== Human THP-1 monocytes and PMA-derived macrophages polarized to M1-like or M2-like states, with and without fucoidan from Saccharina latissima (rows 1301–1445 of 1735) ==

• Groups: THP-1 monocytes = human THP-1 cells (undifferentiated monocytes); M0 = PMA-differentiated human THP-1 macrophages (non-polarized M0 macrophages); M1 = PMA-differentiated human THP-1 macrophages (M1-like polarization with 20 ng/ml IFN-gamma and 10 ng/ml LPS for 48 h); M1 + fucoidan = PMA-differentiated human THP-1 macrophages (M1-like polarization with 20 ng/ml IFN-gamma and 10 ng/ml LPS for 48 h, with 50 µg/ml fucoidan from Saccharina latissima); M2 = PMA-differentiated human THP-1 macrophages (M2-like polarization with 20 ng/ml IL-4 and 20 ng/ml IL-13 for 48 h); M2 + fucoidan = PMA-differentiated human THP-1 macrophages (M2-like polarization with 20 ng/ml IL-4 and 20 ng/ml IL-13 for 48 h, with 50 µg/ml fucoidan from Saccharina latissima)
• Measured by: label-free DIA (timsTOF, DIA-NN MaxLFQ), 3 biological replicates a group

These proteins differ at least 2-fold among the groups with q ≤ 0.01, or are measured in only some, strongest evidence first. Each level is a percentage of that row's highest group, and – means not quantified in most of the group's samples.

MECR: THP-1 monocytes = 45, M0 = 93, M1 = 86, M1 + fucoidan = 94, M2 = 100, M2 + fucoidan = 94; GLMP: THP-1 monocytes = 36, M0 = 88, M1 = 68, M1 + fucoidan = 93, M2 = 98, M2 + fucoidan = 100; NDUFB5: THP-1 monocytes = 48, M0 = 97, M1 = 75, M1 + fucoidan = 100, M2 = 84, M2 + fucoidan = 98; TIMM29: THP-1 monocytes = 42, M0 = 96, M1 = 74, M1 + fucoidan = 86, M2 = 100, M2 + fucoidan = 69; POLR1G: THP-1 monocytes = 100, M0 = 57, M1 = 52, M1 + fucoidan = 59, M2 = 45, M2 + fucoidan = 57; CD99: THP-1 monocytes = 100, M0 = 45, M1 = 36, M1 + fucoidan = 51, M2 = 45, M2 + fucoidan = 49; OPTN: THP-1 monocytes = –, M0 = 69, M1 = 100, M1 + fucoidan = 82, M2 = 87, M2 + fucoidan = 44; EXD2: THP-1 monocytes = 46, M0 = 100, M1 = 91, M1 + fucoidan = 92, M2 = 86, M2 + fucoidan = 89.
UBA5: THP-1 monocytes = 100, M0 = 47, M1 = 53, M1 + fucoidan = 49, M2 = 46, M2 + fucoidan = 62; DNTTIP1: THP-1 monocytes = 100, M0 = 66, M1 = 59, M1 + fucoidan = 50, M2 = 39, M2 + fucoidan = 55; PON2: THP-1 monocytes = 44, M0 = 100, M1 = 68, M1 + fucoidan = 82, M2 = 85, M2 + fucoidan = 76; LIN28B: THP-1 monocytes = 100, M0 = 41, M1 = 32, M1 + fucoidan = 31, M2 = 34, M2 + fucoidan = 36; FAF2: THP-1 monocytes = 34, M0 = 72, M1 = 78, M1 + fucoidan = 100, M2 = 93, M2 + fucoidan = 92; PYCR2: THP-1 monocytes = 100, M0 = 49, M1 = 44, M1 + fucoidan = 59, M2 = 51, M2 + fucoidan = 46; ASF1A: THP-1 monocytes = 100, M0 = 39, M1 = 43, M1 + fucoidan = 42, M2 = 50, M2 + fucoidan = 47; NDUFB10: THP-1 monocytes = 41, M0 = 100, M1 = 73, M1 + fucoidan = 89, M2 = 81, M2 + fucoidan = 91.
STX10: THP-1 monocytes = 41, M0 = 76, M1 = 82, M1 + fucoidan = 100, M2 = 85, M2 + fucoidan = 85; GSE1: THP-1 monocytes = 100, M0 = –, M1 = –, M1 + fucoidan = 39, M2 = 52, M2 + fucoidan = 29; GON4L: THP-1 monocytes = 100, M0 = –, M1 = –, M1 + fucoidan = –, M2 = –, M2 + fucoidan = 30; BCAT2: THP-1 monocytes = 49, M0 = 100, M1 = 98, M1 + fucoidan = 92, M2 = 95, M2 + fucoidan = 93; SCAMP2: THP-1 monocytes = 32, M0 = 72, M1 = 65, M1 + fucoidan = 100, M2 = 80, M2 + fucoidan = 86; CDIPT: THP-1 monocytes = 42, M0 = 93, M1 = 100, M1 + fucoidan = 93, M2 = 84, M2 + fucoidan = 74; LST1: THP-1 monocytes = 100, M0 = 47, M1 = 59, M1 + fucoidan = 53, M2 = 60, M2 + fucoidan = 51; CHCHD7: THP-1 monocytes = 35, M0 = 71, M1 = 70, M1 + fucoidan = 84, M2 = 97, M2 + fucoidan = 100.
SMARCC1: THP-1 monocytes = 100, M0 = 48, M1 = 48, M1 + fucoidan = 56, M2 = 52, M2 + fucoidan = 48; GCC2: THP-1 monocytes = 47, M0 = 72, M1 = 100, M1 + fucoidan = 88, M2 = 69, M2 + fucoidan = 71; NDUFAF5: THP-1 monocytes = 40, M0 = 86, M1 = 86, M1 + fucoidan = 73, M2 = 74, M2 + fucoidan = 100; SERPINB10: THP-1 monocytes = 100, M0 = 58, M1 = 53, M1 + fucoidan = 49, M2 = 54, M2 + fucoidan = 48; NFYA: THP-1 monocytes = 100, M0 = 33, M1 = 40, M1 + fucoidan = 38, M2 = 54, M2 + fucoidan = 56; DMAC1: THP-1 monocytes = 35, M0 = 88, M1 = 93, M1 + fucoidan = 98, M2 = 100, M2 + fucoidan = 100; DGAT1: THP-1 monocytes = 41, M0 = 91, M1 = 89, M1 + fucoidan = 100, M2 = 95, M2 + fucoidan = 91; DNAJC5: THP-1 monocytes = 47, M0 = 100, M1 = 92, M1 + fucoidan = 92, M2 = 82, M2 + fucoidan = 83.
APPL2: THP-1 monocytes = 35, M0 = 96, M1 = 67, M1 + fucoidan = 86, M2 = 100, M2 + fucoidan = 70; TLK1: THP-1 monocytes = 100, M0 = 34, M1 = –, M1 + fucoidan = 60, M2 = 43, M2 + fucoidan = 44; DLGAP4: THP-1 monocytes = 49, M0 = 96, M1 = 100, M1 + fucoidan = 91, M2 = 90, M2 + fucoidan = 93; PHF3: THP-1 monocytes = 100, M0 = 50, M1 = 53, M1 + fucoidan = 56, M2 = 46, M2 + fucoidan = 49; PRUNE1: THP-1 monocytes = 100, M0 = 50, M1 = 47, M1 + fucoidan = 41, M2 = 43, M2 + fucoidan = 42; PNISR: THP-1 monocytes = 100, M0 = 42, M1 = 72, M1 + fucoidan = 55, M2 = 67, M2 + fucoidan = 72; ITPR3: THP-1 monocytes = 27, M0 = 86, M1 = 97, M1 + fucoidan = 100, M2 = 85, M2 + fucoidan = 69; TOMM5: THP-1 monocytes = 48, M0 = 98, M1 = 92, M1 + fucoidan = 100, M2 = 98, M2 + fucoidan = 93.
BAG2: THP-1 monocytes = 100, M0 = 58, M1 = 48, M1 + fucoidan = 53, M2 = 58, M2 + fucoidan = 57; BORCS6: THP-1 monocytes = 39, M0 = 92, M1 = 100, M1 + fucoidan = 80, M2 = 89, M2 + fucoidan = 89; WDR13: THP-1 monocytes = 48, M0 = 99, M1 = 98, M1 + fucoidan = 90, M2 = 100, M2 + fucoidan = 91; CD47: THP-1 monocytes = 100, M0 = 61, M1 = 97, M1 + fucoidan = 90, M2 = 49, M2 + fucoidan = 56; TTC4: THP-1 monocytes = 100, M0 = 57, M1 = 46, M1 + fucoidan = 57, M2 = 67, M2 + fucoidan = 57; SLC7A5: THP-1 monocytes = 100, M0 = 51, M1 = 48, M1 + fucoidan = 47, M2 = 47, M2 + fucoidan = 50; C11orf68: THP-1 monocytes = 45, M0 = 85, M1 = 76, M1 + fucoidan = 89, M2 = 83, M2 + fucoidan = 100; CCDC59: THP-1 monocytes = 100, M0 = 61, M1 = 41, M1 + fucoidan = 54, M2 = 61, M2 + fucoidan = 51.
RETREG3: THP-1 monocytes = 32, M0 = 69, M1 = 100, M1 + fucoidan = 91, M2 = 64, M2 + fucoidan = 82; MIER1: THP-1 monocytes = 100, M0 = 42, M1 = 41, M1 + fucoidan = 42, M2 = 37, M2 + fucoidan = 42; HSPA14: THP-1 monocytes = 100, M0 = 49, M1 = 52, M1 + fucoidan = 54, M2 = 58, M2 + fucoidan = 54; THUMPD3: THP-1 monocytes = 100, M0 = 61, M1 = 63, M1 + fucoidan = 58, M2 = 49, M2 + fucoidan = 56; LAMTOR5: THP-1 monocytes = 36, M0 = 90, M1 = 84, M1 + fucoidan = 100, M2 = 81, M2 + fucoidan = 91; MTFMT: THP-1 monocytes = 35, M0 = 71, M1 = 100, M1 + fucoidan = 100, M2 = 79, M2 + fucoidan = 82; F8A1: THP-1 monocytes = 40, M0 = 87, M1 = 87, M1 + fucoidan = 79, M2 = 93, M2 + fucoidan = 100; SHCBP1: THP-1 monocytes = 100, M0 = –, M1 = –, M1 + fucoidan = –, M2 = 22, M2 + fucoidan = 44.
COL3A1: THP-1 monocytes = 40, M0 = 91, M1 = 75, M1 + fucoidan = 100, M2 = 91, M2 + fucoidan = 85; MX1: THP-1 monocytes = 90, M0 = –, M1 = 100, M1 + fucoidan = –, M2 = 47, M2 + fucoidan = –; CAP2: THP-1 monocytes = 100, M0 = 42, M1 = –, M1 + fucoidan = 36, M2 = 41, M2 + fucoidan = 41; EXOG: THP-1 monocytes = 41, M0 = 90, M1 = 88, M1 + fucoidan = 100, M2 = 98, M2 + fucoidan = 77; CDAN1: THP-1 monocytes = 100, M0 = 47, M1 = 60, M1 + fucoidan = 48, M2 = 45, M2 + fucoidan = 42; PAK4: THP-1 monocytes = 100, M0 = 47, M1 = 49, M1 + fucoidan = 47, M2 = 39, M2 + fucoidan = 53; PALS2: THP-1 monocytes = 100, M0 = 46, M1 = 49, M1 + fucoidan = 48, M2 = 43, M2 + fucoidan = 45; DDX39A: THP-1 monocytes = 100, M0 = 47, M1 = 50, M1 + fucoidan = 54, M2 = 54, M2 + fucoidan = 55.
RECQL: THP-1 monocytes = 48, M0 = 77, M1 = 96, M1 + fucoidan = 100, M2 = 74, M2 + fucoidan = 84; ELP3: THP-1 monocytes = 100, M0 = 49, M1 = 53, M1 + fucoidan = 53, M2 = 60, M2 + fucoidan = 56; RTN4: THP-1 monocytes = 50, M0 = 100, M1 = 90, M1 + fucoidan = 88, M2 = 83, M2 + fucoidan = 86; SDHAF2: THP-1 monocytes = 25, M0 = 100, M1 = 77, M1 + fucoidan = 74, M2 = 71, M2 + fucoidan = 81; CHAF1B: THP-1 monocytes = 100, M0 = 35, M1 = –, M1 + fucoidan = 34, M2 = –, M2 + fucoidan = 30; MICAL2: THP-1 monocytes = 47, M0 = 95, M1 = 83, M1 + fucoidan = 87, M2 = 100, M2 + fucoidan = 100; LILRB4: THP-1 monocytes = 100, M0 = 52, M1 = 59, M1 + fucoidan = 59, M2 = 45, M2 + fucoidan = 43; TPT1: THP-1 monocytes = 100, M0 = 72, M1 = 50, M1 + fucoidan = 62, M2 = 65, M2 + fucoidan = 71.
GGCX: THP-1 monocytes = 36, M0 = 78, M1 = 100, M1 + fucoidan = 80, M2 = 79, M2 + fucoidan = 68; PNPLA2: THP-1 monocytes = 100, M0 = –, M1 = –, M1 + fucoidan = –, M2 = –, M2 + fucoidan = 32; COL1A2: THP-1 monocytes = 44, M0 = 80, M1 = 82, M1 + fucoidan = 100, M2 = 85, M2 + fucoidan = 99; EEF1AKMT2: THP-1 monocytes = 100, M0 = 35, M1 = –, M1 + fucoidan = –, M2 = –, M2 + fucoidan = 46; NRF1: THP-1 monocytes = 100, M0 = 46, M1 = 49, M1 + fucoidan = 34, M2 = –, M2 + fucoidan = 44; CDC123: THP-1 monocytes = 100, M0 = 44, M1 = 58, M1 + fucoidan = 60, M2 = 55, M2 + fucoidan = 57; C12orf57: THP-1 monocytes = 100, M0 = 46, M1 = 43, M1 + fucoidan = 48, M2 = 48, M2 + fucoidan = 52; BID: THP-1 monocytes = 100, M0 = 53, M1 = 50, M1 + fucoidan = 66, M2 = 76, M2 + fucoidan = 70.
TANGO2: THP-1 monocytes = 44, M0 = 100, M1 = 71, M1 + fucoidan = 77, M2 = 56, M2 + fucoidan = 73; FANCI: THP-1 monocytes = 100, M0 = –, M1 = –, M1 + fucoidan = 32, M2 = –, M2 + fucoidan = 28; ISG15: THP-1 monocytes = 59, M0 = 64, M1 = 100, M1 + fucoidan = 58, M2 = 49, M2 + fucoidan = 51; SOAT1: THP-1 monocytes = 40, M0 = 88, M1 = 81, M1 + fucoidan = 100, M2 = 94, M2 + fucoidan = 72; ZNFX1: THP-1 monocytes = 50, M0 = 60, M1 = 94, M1 + fucoidan = 100, M2 = 77, M2 + fucoidan = 73; GABPB2: THP-1 monocytes = 100, M0 = –, M1 = –, M1 + fucoidan = –, M2 = 33, M2 + fucoidan = –; TRERF1: THP-1 monocytes = 100, M0 = 81, M1 = 65, M1 + fucoidan = 65, M2 = 44, M2 + fucoidan = 41; FCF1: THP-1 monocytes = 100, M0 = 45, M1 = 48, M1 + fucoidan = 51, M2 = 47, M2 + fucoidan = 53.
GMDS: THP-1 monocytes = 100, M0 = 51, M1 = 36, M1 + fucoidan = 49, M2 = 45, M2 + fucoidan = 57; ACTBL2: THP-1 monocytes = 24, M0 = 65, M1 = 40, M1 + fucoidan = 63, M2 = 75, M2 + fucoidan = 100; ZNG1B: THP-1 monocytes = 100, M0 = 55, M1 = 63, M1 + fucoidan = 59, M2 = 37, M2 + fucoidan = 48; WDR89: THP-1 monocytes = 100, M0 = 60, M1 = 45, M1 + fucoidan = 59, M2 = 61, M2 + fucoidan = 65; CAB39L: THP-1 monocytes = 36, M0 = 100, M1 = 67, M1 + fucoidan = 77, M2 = 70, M2 + fucoidan = 86; IRF5: THP-1 monocytes = 40, M0 = 77, M1 = 93, M1 + fucoidan = 93, M2 = 100, M2 + fucoidan = 92; ISCU: THP-1 monocytes = 45, M0 = 85, M1 = 100, M1 + fucoidan = 83, M2 = 80, M2 + fucoidan = 76; CYCS: THP-1 monocytes = 46, M0 = 95, M1 = 95, M1 + fucoidan = 100, M2 = 94, M2 + fucoidan = 90.
COX4I1: THP-1 monocytes = 49, M0 = 97, M1 = 89, M1 + fucoidan = 89, M2 = 92, M2 + fucoidan = 100; AARSD1: THP-1 monocytes = 100, M0 = 49, M1 = 51, M1 + fucoidan = 56, M2 = 63, M2 + fucoidan = 58; RASAL2: THP-1 monocytes = 48, M0 = 60, M1 = 54, M1 + fucoidan = 66, M2 = 93, M2 + fucoidan = 100; TMEM115: THP-1 monocytes = 31, M0 = 93, M1 = 100, M1 + fucoidan = –, M2 = 47, M2 + fucoidan = 72; AFG2A: THP-1 monocytes = 100, M0 = 51, M1 = 47, M1 + fucoidan = 52, M2 = 46, M2 + fucoidan = 47; HSDL1: THP-1 monocytes = 44, M0 = 100, M1 = 86, M1 + fucoidan = 90, M2 = 80, M2 + fucoidan = 67; GEMIN4: THP-1 monocytes = 100, M0 = 45, M1 = 48, M1 + fucoidan = 51, M2 = 47, M2 + fucoidan = 44; LYPLAL1: THP-1 monocytes = 48, M0 = 100, M1 = 85, M1 + fucoidan = 90, M2 = 76, M2 + fucoidan = 79.
PRIM1: THP-1 monocytes = 100, M0 = –, M1 = –, M1 + fucoidan = 36, M2 = –, M2 + fucoidan = –; SESN2: THP-1 monocytes = 100, M0 = –, M1 = 41, M1 + fucoidan = –, M2 = 37, M2 + fucoidan = 32; PHF6: THP-1 monocytes = 100, M0 = 53, M1 = 54, M1 + fucoidan = 54, M2 = 49, M2 + fucoidan = 50; ABT1: THP-1 monocytes = 100, M0 = 49, M1 = 70, M1 + fucoidan = 38, M2 = 60, M2 + fucoidan = 53; EXOSC1: THP-1 monocytes = 100, M0 = 54, M1 = 61, M1 + fucoidan = 51, M2 = 49, M2 + fucoidan = 47; SLC25A3: THP-1 monocytes = 49, M0 = 100, M1 = 90, M1 + fucoidan = 81, M2 = 96, M2 + fucoidan = 84; POLDIP2: THP-1 monocytes = 50, M0 = 100, M1 = 86, M1 + fucoidan = 92, M2 = 100, M2 + fucoidan = 89; XPR1: THP-1 monocytes = 30, M0 = 61, M1 = 80, M1 + fucoidan = 100, M2 = 69, M2 + fucoidan = 68.
JAGN1: THP-1 monocytes = 42, M0 = 90, M1 = 89, M1 + fucoidan = 100, M2 = 74, M2 + fucoidan = 68; COA6: THP-1 monocytes = 48, M0 = 73, M1 = 100, M1 + fucoidan = 89, M2 = 67, M2 + fucoidan = 71; OTULINL: THP-1 monocytes = 100, M0 = 44, M1 = 74, M1 + fucoidan = 48, M2 = 36, M2 + fucoidan = 41; MSRB2: THP-1 monocytes = 60, M0 = 69, M1 = 100, M1 + fucoidan = 87, M2 = 48, M2 + fucoidan = 50; NDUFAF7: THP-1 monocytes = 36, M0 = 65, M1 = 80, M1 + fucoidan = 100, M2 = 76, M2 + fucoidan = 67; CEPT1: THP-1 monocytes = 47, M0 = 99, M1 = 100, M1 + fucoidan = 82, M2 = 93, M2 + fucoidan = 100; CNN2: THP-1 monocytes = 100, M0 = 46, M1 = 56, M1 + fucoidan = 52, M2 = 50, M2 + fucoidan = 63; METTL1: THP-1 monocytes = 100, M0 = 56, M1 = 50, M1 + fucoidan = 59, M2 = 58, M2 + fucoidan = 59.
SESN1: THP-1 monocytes = 40, M0 = 100, M1 = 68, M1 + fucoidan = 76, M2 = 61, M2 + fucoidan = 62; ITPR2: THP-1 monocytes = 48, M0 = 92, M1 = 100, M1 + fucoidan = 96, M2 = 85, M2 + fucoidan = 84; SSBP2: THP-1 monocytes = 40, M0 = 89, M1 = 79, M1 + fucoidan = 100, M2 = 81, M2 + fucoidan = 67; H1-4: THP-1 monocytes = 100, M0 = 59, M1 = 49, M1 + fucoidan = 60, M2 = 41, M2 + fucoidan = 54; ECM1: THP-1 monocytes = 100, M0 = 56, M1 = 50, M1 + fucoidan = 63, M2 = 64, M2 + fucoidan = 65; CMC4: THP-1 monocytes = 37, M0 = 85, M1 = 88, M1 + fucoidan = 100, M2 = 83, M2 + fucoidan = 68; ATP6AP1: THP-1 monocytes = 50, M0 = 93, M1 = 100, M1 + fucoidan = 100, M2 = 92, M2 + fucoidan = 94; PXN: THP-1 monocytes = 44, M0 = 100, M1 = 95, M1 + fucoidan = 83, M2 = 83, M2 + fucoidan = 87.
CRIP1: THP-1 monocytes = 31, M0 = 44, M1 = 49, M1 + fucoidan = 45, M2 = 84, M2 + fucoidan = 100; TXNIP: THP-1 monocytes = 47, M0 = 63, M1 = 100, M1 + fucoidan = 94, M2 = 75, M2 + fucoidan = 84; AAMDC: THP-1 monocytes = 100, M0 = 58, M1 = 54, M1 + fucoidan = 57, M2 = 47, M2 + fucoidan = 56; PNKD: THP-1 monocytes = 33, M0 = 100, M1 = 100, M1 + fucoidan = 78, M2 = 77, M2 + fucoidan = 76; NDUFB9: THP-1 monocytes = 48, M0 = 96, M1 = 89, M1 + fucoidan = 89, M2 = 86, M2 + fucoidan = 100; POLB: THP-1 monocytes = 47, M0 = 40, M1 = 72, M1 + fucoidan = 100, M2 = 54, M2 + fucoidan = 48; DHRS11: THP-1 monocytes = 36, M0 = –, M1 = –, M1 + fucoidan = –, M2 = 100, M2 + fucoidan = 99; AP1S1: THP-1 monocytes = 100, M0 = 50, M1 = 48, M1 + fucoidan = 47, M2 = 67, M2 + fucoidan = 63.
EFCAB14: THP-1 monocytes = 100, M0 = –, M1 = –, M1 + fucoidan = –, M2 = 29, M2 + fucoidan = 57; EXOC6: THP-1 monocytes = 100, M0 = 55, M1 = 44, M1 + fucoidan = 47, M2 = 44, M2 + fucoidan = 47; DEGS1: THP-1 monocytes = 42, M0 = 77, M1 = 85, M1 + fucoidan = 98, M2 = 97, M2 + fucoidan = 100; SPIN1: THP-1 monocytes = 100, M0 = 59, M1 = 54, M1 + fucoidan = 47, M2 = 46, M2 + fucoidan = 41; CD4: THP-1 monocytes = 39, M0 = 79, M1 = 74, M1 + fucoidan = 100, M2 = 71, M2 + fucoidan = 69; LMAN2L: THP-1 monocytes = 47, M0 = 92, M1 = 71, M1 + fucoidan = 88, M2 = 100, M2 + fucoidan = 97; UNC93B1: THP-1 monocytes = 50, M0 = 60, M1 = 100, M1 + fucoidan = 88, M2 = 50, M2 + fucoidan = 53; RILPL2: THP-1 monocytes = 100, M0 = 34, M1 = 37, M1 + fucoidan = 32, M2 = 34, M2 + fucoidan = 48.
USP47: THP-1 monocytes = 100, M0 = 48, M1 = 52, M1 + fucoidan = 51, M2 = 57, M2 + fucoidan = 59.